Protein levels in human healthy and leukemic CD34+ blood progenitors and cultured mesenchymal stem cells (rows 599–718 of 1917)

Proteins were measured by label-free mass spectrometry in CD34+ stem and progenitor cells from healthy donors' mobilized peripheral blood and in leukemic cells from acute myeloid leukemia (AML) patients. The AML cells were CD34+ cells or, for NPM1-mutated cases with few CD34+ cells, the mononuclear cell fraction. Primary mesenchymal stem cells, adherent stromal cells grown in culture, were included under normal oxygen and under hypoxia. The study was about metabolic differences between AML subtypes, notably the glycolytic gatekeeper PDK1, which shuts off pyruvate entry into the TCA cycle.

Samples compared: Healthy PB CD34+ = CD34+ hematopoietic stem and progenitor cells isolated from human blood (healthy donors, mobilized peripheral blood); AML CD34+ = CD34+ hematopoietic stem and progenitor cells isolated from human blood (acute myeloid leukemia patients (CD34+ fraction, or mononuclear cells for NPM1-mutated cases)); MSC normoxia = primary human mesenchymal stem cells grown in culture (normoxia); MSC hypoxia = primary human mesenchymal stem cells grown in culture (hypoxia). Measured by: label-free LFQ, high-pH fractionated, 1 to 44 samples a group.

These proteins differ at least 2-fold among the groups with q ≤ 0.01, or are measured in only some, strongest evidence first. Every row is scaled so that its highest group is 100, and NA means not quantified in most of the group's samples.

gene name	description	Healthy PB CD34+	AML CD34+	MSC normoxia	MSC hypoxia
CDC34	Ubiquitin-conjugating enzyme E2 R1	14	18	100	31
KAT7	Histone acetyltransferase KAT7	77	100	27	43
ADIRF	Adipogenesis regulatory factor	NA	NA	100	32
HEMK2	Methyltransferase HEMK2	NA	8	100	11
TOR1AIP2	Torsin-1A-interacting protein 2	14	23	81	100
AK2	Adenylate kinase 2, mitochondrial	96	100	40	22
NUCB1	Nucleobindin-1	9	19	79	100
CUL7	Cullin-7	14	7	100	39
DNAJC19	Mitochondrial import inner membrane translocase subunit TIM14	55	100	80	24
LAMB1	Laminin subunit beta-1	NA	NA	100	40
BIN2	Bridging integrator 2	90	100	14	13
HECTD1	E3 ubiquitin-protein ligase HECTD1	20	21	100	95
FAM177A1	Protein FAM177A1	98	16	100	67
NPEPPS	Puromycin-sensitive aminopeptidase	44	36	83	100
RAD54L2	Helicase ARIP4	100	100	64	16
EEF1A1/EEF1A1P5	Elongation factor 1-alpha 1	42	34	100	91
FBLIM1	Filamin-binding LIM protein 1	NA	NA	100	27
ZNF629	Zinc finger protein 629	100	100	15	49
TANC2	Protein TANC2	10	NA	32	100
KCTD5	BTB/POZ domain-containing protein KCTD5	14	NA	100	37
MAZ	Myc-associated zinc finger protein	69	100	17	45
H2AC21	Histone H2A type 2-B	93	100	12	19
MGST1	Microsomal glutathione S-transferase 1	18	100	40	11
SPAG9	C-Jun-amino-terminal kinase-interacting protein 4	37	27	100	86
RFX7	DNA-binding protein RFX7	41	35	8	100
SAFB	Scaffold attachment factor B1	73	100	31	59
SNX4	Sorting nexin-4	19	17	99	100
EXOC6B	Exocyst complex component 6B	27	11	100	61
OCRL	Inositol polyphosphate 5-phosphatase OCRL	21	21	100	76
STAT5A	Signal transducer and activator of transcription 5A	100	81	17	19
MLYCD	Malonyl-CoA decarboxylase, mitochondrial	71	100	25	20
PPA2	Inorganic pyrophosphatase 2, mitochondrial	100	96	22	21
ZNF787	Zinc finger protein 787	87	100	22	24
NTMT1	N-terminal Xaa-Pro-Lys N-methyltransferase 1	35	26	100	75
ITPR1	Inositol 1,4,5-trisphosphate-gated calcium channel ITPR1	75	100	21	21
WDR47	WD repeat-containing protein 47	16	18	100	50
TXLNA	Alpha-taxilin	24	24	100	77
SLC16A1	Monocarboxylate transporter 1	12	8	100	59
KIF3B	Kinesin-like protein KIF3B	7	8	100	38
PDCD4	Programmed cell death protein 4	100	78	18	24
ARMCX2	Armadillo repeat-containing X-linked protein 2	53	7	100	20
HAAO	3-hydroxyanthranilate 3,4-dioxygenase	100	72	13	27
LMOD1	Leiomodin-1	NA	NA	100	14
TJAP1	Tight junction-associated protein 1	24	23	57	100
KAT8	Histone acetyltransferase KAT8	79	100	28	24
AP2B1	AP-2 complex subunit beta	37	33	100	85
SIKE1	Suppressor of IKBKE 1	60	100	27	35
NIPBL	Nipped-B-like protein	91	100	34	41
GMIP	GEM-interacting protein	90	100	25	20
GLUD1	Glutamate dehydrogenase 1, mitochondrial	99	100	45	25
AFG3L2	Mitochondrial inner membrane m-AAA protease component AFG3L2	69	100	33	23
GRK6	G protein-coupled receptor kinase 6	100	78	16	23
TARS2	Threonine--tRNA ligase, mitochondrial	100	88	17	34
ZNF609	Zinc finger protein 609	59	100	26	41
PEX11B	Peroxisomal membrane protein 11B	68	100	15	47
EEF1D	Elongation factor 1-delta	39	31	100	68
KANK1	KN motif and ankyrin repeat domain-containing protein 1	17	15	84	100
SMARCE1	SWI/SNF-related matrix-associated actin-dependent regulator of chromatin subfamily E member 1	90	100	24	37
PIP5K1A	Phosphatidylinositol 4-phosphate 5-kinase type-1 alpha	22	18	100	69
GCLM	Glutamate--cysteine ligase regulatory subunit	17	11	100	56
RPIA	Ribose-5-phosphate isomerase	100	86	27	13
TAF4	Transcription initiation factor TFIID subunit 4	91	100	35	32
RCN1	Reticulocalbin-1	17	17	87	100
KDM2B	Lysine-specific demethylase 2B	44	100	29	37
ZNF407	Zinc finger protein 407	90	100	25	52
ZEB1	Zinc finger E-box-binding homeobox 1	8	16	100	55
KMT2D	Histone-lysine N-methyltransferase 2D	73	100	30	51
ATP2B1	Plasma membrane calcium-transporting ATPase 1	13	13	100	74
DLD	Dihydrolipoyl dehydrogenase, mitochondrial	71	100	49	21
BRI3BP	BRI3-binding protein	76	100	NA	12
COX7A2	Cytochrome c oxidase subunit 7A2, mitochondrial	78	100	35	18
SPATS2	Spermatogenesis-associated serine-rich protein 2	15	17	100	69
TFAM	Transcription factor A, mitochondrial	77	100	26	21
TXNIP	Thioredoxin-interacting protein	11	7	68	100
SARS2	Serine--tRNA ligase, mitochondrial	87	100	38	16
NFKB2	Nuclear factor NF-kappa-B p100 subunit	55	19	95	100
NDUFA6	NADH dehydrogenase [ubiquinone] 1 alpha subcomplex subunit 6	100	83	58	16
SAP30	Histone deacetylase complex subunit SAP30	78	100	13	63
DECR2	Peroxisomal 2,4-dienoyl-CoA reductase [(3E)-enoyl-CoA-producing]	13	9	100	22
LIMCH1	LIM and calponin homology domains-containing protein 1	21	NA	100	26
ITGAL	Integrin alpha-L	100	93	13	9
RAD21	Double-strand-break repair protein rad21 homolog	85	100	28	38
SAP130	Histone deacetylase complex subunit SAP130	77	100	24	54
HERC4	Probable E3 ubiquitin-protein ligase HERC4	35	28	100	98
MTMR6	Phosphatidylinositol-3,5-bisphosphate 3-phosphatase MTMR6	33	28	100	87
SERPINB1	Leukocyte elastase inhibitor	73	100	8	19
EEF1G	Elongation factor 1-gamma	33	30	100	62
HSD17B10	3-hydroxyacyl-CoA dehydrogenase type-2	100	81	39	24
TCAF1	TRPM8 channel-associated factor 1	8	8	100	26
GRAMD4	GRAM domain-containing protein 4	66	100	14	25
ZFP62	Zinc finger protein 62 homolog	100	86	70	11
DERPC	Decreased expression in renal and prostate cancer protein	43	100	24	28
NIPSNAP2	Protein NipSnap homolog 2	74	100	25	23
NCDN	Neurochondrin	26	15	100	50
RNPC3	RNA-binding region-containing protein 3	73	100	28	40
MALT1	Mucosa-associated lymphoid tissue lymphoma translocation protein 1	11	9	26	100
SQLE	Squalene monooxygenase	NA	9	100	80
BCAT1	Branched-chain-amino-acid aminotransferase, cytosolic	16	9	100	92
PBRM1	Protein polybromo-1	67	100	33	45
FUCA1	Tissue alpha-L-fucosidase	100	46	15	21
UQCRH	Cytochrome b-c1 complex subunit 6, mitochondrial	82	100	36	21
CNN2	Calponin-2	12	12	100	78
GRK2	Beta-adrenergic receptor kinase 1	96	100	21	27
HSBP1	Heat shock factor-binding protein 1	13	16	68	100
NF2	Merlin	15	23	100	85
DPP9	Dipeptidyl peptidase 9	27	28	100	86
CCNL1	Cyclin-L1	34	35	9	100
MAPKAPK3	MAP kinase-activated protein kinase 3	72	100	19	21
ALDOC	Fructose-bisphosphate aldolase C	33	12	23	100
SETMAR	Histone-lysine N-methyltransferase SETMAR	84	100	24	20
TAF6	Transcription initiation factor TFIID subunit 6	73	100	37	42
BCKDHA	2-oxoisovalerate dehydrogenase subunit alpha, mitochondrial	69	100	33	21
RARS1	Arginine--tRNA ligase, cytoplasmic	47	34	100	79
STUB1	E3 ubiquitin-protein ligase CHIP	15	21	100	45
SEPTIN5	Septin-5	55	11	34	100
ATP11C	Phospholipid-transporting ATPase IG	18	17	94	100
SEPTIN9	Septin-9	27	22	91	100
GMFB	Glia maturation factor beta	16	15	100	42
MTA2	Metastasis-associated protein MTA2	76	100	40	47
CYRIB	CYFIP-related Rac1 interactor B	100	64	20	23